Human VCaP prostate cancer cell proteome after androgen (R1881) stimulation for 14 and 28 hours (1 to 172 of 344)

VCaP is a prostate cancer cell line that carries an amplified wild-type androgen receptor (AR) gene and grows in response to androgens. The cells were kept in hormone-deprived medium for two days and then given either DMSO vehicle or 1 nM R1881 (metribolone), a synthetic androgen that activates AR, a ligand-dependent transcription factor. Whole-cell proteomes were taken 14 and 28 hours after treatment began, a delay chosen to let protein levels follow androgen-driven changes in transcription.

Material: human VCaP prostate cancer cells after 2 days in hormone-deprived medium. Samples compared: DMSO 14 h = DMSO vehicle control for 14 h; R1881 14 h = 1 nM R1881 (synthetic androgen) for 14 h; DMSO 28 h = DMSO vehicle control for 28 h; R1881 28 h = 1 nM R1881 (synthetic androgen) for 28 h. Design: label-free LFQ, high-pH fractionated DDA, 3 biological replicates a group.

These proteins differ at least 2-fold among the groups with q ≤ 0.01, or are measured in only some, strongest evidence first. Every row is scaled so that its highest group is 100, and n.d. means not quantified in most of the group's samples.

gene name	accession	description	DMSO 14 h	R1881 14 h	DMSO 28 h	R1881 28 h
NCAPD3	P42695	Condensin-2 complex subunit D3	4	100	6	62
STEAP4	Q687X5	Metalloreductase STEAP4	5	37	3	100
FKBP5	Q13451	Peptidyl-prolyl cis-trans isomerase FKBP5	16	69	17	100
SLC26A2	P50443	Sulfate transporter	12	42	12	100
MICAL1	Q8TDZ2	[F-actin]-monooxygenase MICAL1	9	34	8	100
KLK3	P07288	Prostate-specific antigen	7	20	n.d.	100
TMPRSS2	O15393	Transmembrane protease serine 2	17	45	15	100
AGR2	O95994	Anterior gradient protein 2 homolog	21	55	24	100
ACSL3	O95573	Fatty acid CoA ligase Acsl3	23	66	22	100
LIFR	P42702	Leukemia inhibitory factor receptor	11	100	12	92
IGFBP3	P17936	Insulin-like growth factor-binding protein 3	100	16	83	14
LRIG1	Q96JA1	Leucine-rich repeats and immunoglobulin-like domains protein 1	18	100	17	84
MME	P08473	Neprilysin	17	70	23	100
LDLR	P01130	Low-density lipoprotein receptor	14	50	14	100
HMGCS1	Q01581	Hydroxymethylglutaryl-CoA synthase, cytoplasmic	22	48	23	100
SERPINA3	P01011	Alpha-1-antichymotrypsin	n.d.	10	n.d.	100
CORO1B	Q9BR76	Coronin-1B	25	44	27	100
SPOCK1	Q08629	Testican-1	17	97	16	100
FASN	P49327	Fatty acid synthase	28	49	29	100
DHCR24	Q15392	Delta(24)-sterol reductase	24	44	26	100
AZGP1	P25311	Zinc-alpha-2-glycoprotein	8	30	12	100
SOX9	P48436	Transcription factor SOX-9	17	100	7	40
SOX4	Q06945	Transcription factor SOX-4	12	8	39	100
RDH10	Q8IZV5	Retinol dehydrogenase 10	7	100	9	25
B2M	P61769	Beta-2-microglobulin	28	100	31	96
IDI1	Q13907	Isopentenyl-diphosphate Delta-isomerase 1	30	59	33	100
IGFBP2	P18065	Insulin-like growth factor-binding protein 2	60	17	100	32
GNE	Q9Y223	Bifunctional UDP-N-acetylglucosamine 2-epimerase/N-acetylmannosamine kinase	37	63	32	100
SMOC2	Q9H3U7	SPARC-related modular calcium-binding protein 2	32	87	26	100
SEC24D	O94855	Protein transport protein Sec24D	31	67	26	100
FDFT1	P37268	Squalene synthase	27	68	36	100
ACAD8	Q9UKU7	Isobutyryl-CoA dehydrogenase, mitochondrial	33	97	30	100
PCDH1	Q08174	Protocadherin-1	25	74	31	100
CREB3L4	Q8TEY5	Cyclic AMP-responsive element-binding protein 3-like protein 4	33	53	20	100
MAP1B	P46821	Microtubule-associated protein 1B	30	98	38	100
LRRC26	Q2I0M4	Leucine-rich repeat-containing protein 26	19	37	23	100
SDK1	Q7Z5N4	Protein sidekick-1	22	63	18	100
RRBP1	Q9P2E9	Ribosome-binding protein 1	44	71	40	100
SPDEF	O95238	SAM pointed domain-containing Ets transcription factor	31	100	33	75
KLK2	P20151	Kallikrein-2	32	53	35	100
NR4A1	P22736	Nuclear receptor subfamily 4immunitygroup A member 1	n.d.	100	14	64
ACOX1	Q15067	Peroxisomal acyl-coenzyme A oxidase 1	36	59	32	100
OTUD7B	Q6GQQ9	OTU domain-containing protein 7B	34	100	31	85
MSMO1	Q15800	Methylsterol monooxygenase 1	27	68	24	100
TCAF1	Q9Y4C2	TRPM8 channel-associated factor 1	38	100	37	94
ERG	P11308	Transcriptional regulator ERG	37	64	33	100
TAX1BP1	Q86VP1	Tax1-binding protein 1	30	91	34	100
LGMN	Q99538	Legumain	31	60	48	100
SCD	O00767	Stearoyl-CoA desaturase	24	41	27	100
MBOAT2	Q6ZWT7	Membrane-bound glycerophospholipid O-acyltransferase 2	35	75	42	100
PPFIA2	O75334	Liprin-alpha-2	100	67	76	33
EGFR	P00533	Epidermal growth factor receptor	34	66	41	100
TMCC3	Q9ULS5	Transmembrane and coiled-coil domain protein 3	32	100	34	100
GFPT1	Q06210	Glutamine--fructose-6-phosphate aminotransferase [isomerizing] 1	39	65	38	100
NDRG1	Q92597	Protein NDRG1	44	73	41	100
GNMT	Q14749	Glycine N-methyltransferase	n.d.	36	22	100
ANXA2	P07355	Annexin A2	43	85	41	100
TSC22D1	Q15714	TSC22 domain family protein 1	39	96	36	100
FGD4	Q96M96	FYVE, RhoGEF and PH domain-containing protein 4	36	71	34	100
KRT19	P08727	Keratin, type I cytoskeletal 19	38	61	40	100
FBLN2	P98095	Fibulin-2	86	36	100	33
HK2	P52789	Hexokinase-2	40	100	42	100
PFKFB2	O60825	6-phosphofructo-2-kinase/fructose-2,6-bisphosphatase 2	38	57	36	100
SHROOM3	Q8TF72	Protein Shroom3	39	100	44	95
MAP7D1	Q3KQU3	MAP7 domain-containing protein 1	38	70	42	100
CKB	P12277	Creatine kinase B-type	41	59	47	100
AR	P10275	Androgen receptor	100	51	91	41
GJB1	P08034	Gap junction beta-1 protein	22	26	25	100
RHPN2	Q8IUC4	Rhophilin-2	43	82	40	100
GABARAPL2	P60520	Gamma-aminobutyric acid receptor-associated protein-like 2	31	71	38	100
VCL	P18206	Vinculin	46	100	41	90
NUCB2	P80303	Nucleobindin-2	42	61	39	100
PACSIN1	Q9BY11	Protein kinase C and casein kinase substrate in neurons protein 1	48	100	42	91
CXADR	P78310	Coxsackievirus and adenovirus receptor	40	74	43	100
CDC42EP3	Q9UKI2	Cdc42 effector protein 3	29	100	27	74
CCNB1	P14635	G2/mitotic-specific cyclin-B1	29	40	100	35
NARF	Q9UHQ1	Nuclear prelamin A recognition factor	30	74	30	100
HERPUD1	Q15011	Homocysteine-responsive endoplasmic reticulum-resident ubiquitin-like domain member 1 protein	33	74	41	100
UBE2C	O00762	Ubiquitin-conjugating enzyme E2 C	32	41	100	75
SESN3	P58005	Sestrin-3	100	39	94	35
YIPF1	Q9Y548	Protein YIPF1	33	74	24	100
TESC	Q96BS2	Calcineurin B homologous protein 3	30	63	19	100
NTHL1	P78549	Endonuclease III-like protein 1	84	22	100	46
HOMER2	Q9NSB8	Homer protein homolog 2	40	76	47	100
NECTIN2	Q92692	Nectin-2	40	75	39	100
LAMB2	P55268	Laminin subunit beta-2	20	64	n.d.	100
OTULINL	Q9NUU6	Inactive ubiquitin thioesterase OTULINL	52	100	35	83
SLC27A3	Q5K4L6	Long-chain fatty acid transport protein 3	50	61	35	100
SEC23B	Q15437	Protein transport protein Sec23B	43	75	46	100
SH3YL1	Q96HL8	SH3 domain-containing YSC84-like protein 1	40	48	25	100
RAP1GAP	P47736	Rap1 GTPase-activating protein 1	42	61	44	100
USP33	Q8TEY7	Ubiquitin carboxyl-terminal hydrolase 33	25	78	62	100
SQSTM1	Q13501	Sequestosome-1	41	75	41	100
TGM2	P21980	Protein-glutamine gamma-glutamyltransferase 2	45	53	47	100
DNAJC3	Q13217	DnaJ homolog subfamily C member 3	36	74	36	100
ATP7B	P35670	Copper-transporting ATPase 2	38	100	38	94
NECTIN3	Q9NQS3	Nectin-3	29	100	33	68
SQLE	Q14534	Squalene monooxygenase	46	74	40	100
LRRFIP2	Q9Y608	Leucine-rich repeat flightless-interacting protein 2	39	72	44	100
ELL2	O00472	RNA polymerase II elongation factor ELL2	31	100	30	88
SURF4	O15260	Surfeit locus protein 4	31	40	48	100
GPT2	Q8TD30	Alanine aminotransferase 2	31	100	n.d.	94
RASSF3	Q86WH2	Ras association domain-containing protein 3	25	42	46	100
PDCD4	Q53EL6	Programmed cell death protein 4	56	97	47	100
UAP1	Q16222	UDP-N-acetylhexosamine pyrophosphorylase	41	50	46	100
MANF	P55145	Mesencephalic astrocyte-derived neurotrophic factor	46	63	50	100
CASD1	Q96PB1	N-acetylneuraminate (7)9-O-acetyltransferase	36	51	31	100
PPL	O60437	Periplakin	44	81	43	100
SLC22A5	O76082	Organic cation/carnitine transporter 2	34	65	35	100
TOB1	P50616	Protein Tob1	32	100	40	69
NUSAP1	Q9BXS6	Nucleolar and spindle-associated protein 1	37	22	100	48
NSDHL	Q15738	Sterol-4-alpha-carboxylate 3-dehydrogenase, decarboxylating	43	75	51	100
CST3	P01034	Cystatin-C	33	61	37	100
GNB2	P62879	Guanine nucleotide-binding protein G(I)/G(S)/G(T) subunit beta-2	32	49	46	100
SDF2L1	Q9HCN8	Stromal cell-derived factor 2-like protein 1	34	45	38	100
NKX3-1	Q99801	Homeobox protein Nkx-3.1	52	100	46	89
TPX2	Q9ULW0	Targeting protein for Xklp2	51	41	100	43
CRELD2	Q6UXH1	Protein disulfide isomerase CRELD2	39	82	35	100
TUT7	Q5VYS8	Terminal uridylyltransferase 7	45	78	43	100
ENSP00000489269.1	ENSP00000489269.1		100	76	93	49
ZNF503	Q96F45	Zinc finger protein 503	89	38	100	37
SAR1B	Q9Y6B6	Small COPII coat GTPase SAR1B	37	57	47	100
HID1	Q8IV36	Protein HID1	48	64	46	100
ZNF761	Q86XN6	Zinc finger protein 761	44	67	35	100
FADS1	O60427	Acyl-CoA (8-3)-desaturase	34	54	36	100
HPGD	P15428	15-hydroxyprostaglandin dehydrogenase [NAD(+)]	49	92	43	100
ALKBH7	Q9BT30	Alpha-ketoglutarate-dependent dioxygenase alkB homolog 7, mitochondrial	23	38	n.d.	100
SLC1A5	Q15758	Neutral amino acid transporter B(0)	49	61	53	100
THYN1	Q9P016	Thymocyte nuclear protein 1	45	100	43	95
DBI	P07108	Acyl-CoA-binding protein	57	86	46	100
SEC11C	Q9BY50	Signal peptidase complex catalytic subunit SEC11C	n.d.	42	n.d.	100
GIPC1	O14908	PDZ domain-containing protein GIPC1	56	100	47	93
KCTD3	Q9Y597	BTB/POZ domain-containing protein KCTD3	38	100	42	56
PIGW	Q7Z7B1	Glucosaminyl-phosphatidylinositol-acyltransferase PIGW	18	17	100	74
CARMIL1	Q5VZK9	F-actin-uncapping protein LRRC16A	46	91	46	100
OAT	P04181	Ornithine aminotransferase, mitochondrial	37	100	49	97
SORT1	Q99523	Sortilin	39	91	37	100
NEU1	Q99519	Sialidase-1	42	100	32	58
SEC24A	O95486	Protein transport protein Sec24A	51	79	47	100
SLC4A2	P04920	Anion exchange protein 2	40	77	43	100
CYP51A1	Q16850	Lanosterol 14-alpha demethylase	44	61	53	100
NHERF2	Q15599	Na(+)/H(+) exchange regulatory cofactor NHE-RF2	48	71	47	100
CANT1	Q8WVQ1	Soluble calcium-activated nucleotidase 1	46	60	52	100
NEK3	P51956	Serine/threonine-protein kinase Nek3	49	71	31	100
SRPRA	P08240	Signal recognition particle receptor subunit alpha	48	74	48	100
HM13	Q8TCT9	Signal peptide peptidase	49	70	51	100
GREB1	Q4ZG55	Protein GREB1	53	100	47	90
BUB1B	O60566	Mitotic checkpoint serine/threonine-protein kinase BUB1 beta	52	49	100	35
BMPR1B	O00238	Bone morphogenetic protein receptor type-1B	45	87	39	100
CA8	P35219	Carbonic anhydrase-related protein	100	60	84	32
SMS	P52788	Spermine synthase	48	72	52	100
PLA1A	Q53H76	Phospholipase A1 member A	100	80	94	19
PHLDB3	Q6NSJ2	Pleckstrin homology-like domain family B member 3	46	80	53	100
FRK	P42685	Tyrosine-protein kinase FRK	43	56	43	100
RASAL2	Q9UJF2	Ras GTPase-activating protein nGAP	100	59	86	39
ORMDL2	Q53FV1	ORM1-like protein 2	n.d.	57	24	100
TMEM45B	Q96B21	Transmembrane protein 45B	62	39	100	50
ZNF217	O75362	Zinc finger protein 217	55	100	50	93
ZNF385B	Q569K4	Zinc finger protein 385B	100	79	97	46
UBE2J1	Q9Y385	Ubiquitin-conjugating enzyme E2 J1	41	60	51	100
DNAJC10	Q8IXB1	DnaJ homolog subfamily C member 10	44	61	45	100
DNAJB12	Q9NXW2	DnaJ homolog subfamily B member 12	46	76	52	100
TUBA1C	Q9BQE3	Tubulin alpha-1C chain	40	40	54	100
HERC3	Q15034	Probable E3 ubiquitin-protein ligase HERC3	40	63	42	100
SASH1	O94885	SAM and SH3 domain-containing protein 1	44	75	39	100
TPT1	P13693	Translationally-controlled tumor protein	44	66	47	100
TP53I11	O14683	Tumor protein p53-inducible protein 11	46	100	37	91
ZNF525	Q8N782	Zinc finger protein 525	28	41	33	100
TUBA1A/TUBA3C/TUBA3D	Q71U36	Tubulin alpha-1A chain	33	44	53	100
ERBIN	Q96RT1	Erbin	45	65	52	100
ZNF770	Q6IQ21	Zinc finger protein 770	100	58	83	21
CYTH1	Q15438	Cytohesin-1	33	73	39	100

Well-known androgen-induced genes such as KLK3 (prostate-specific antigen), FKBP5, TMPRSS2 and STEAP4 are highest after 28 hours of R1881, and KLK3 was not detected in the 28-hour vehicle samples. Proteins of cholesterol and fatty acid metabolism (HMGCS1, IDI1, DHCR24, LDLR, FASN, ACSL3) also peak at 28 hours with androgen, in line with androgen control of lipid metabolism in prostate cells. In contrast, IGFBP3 and IGFBP2 are highest in vehicle-treated cells and lower with R1881.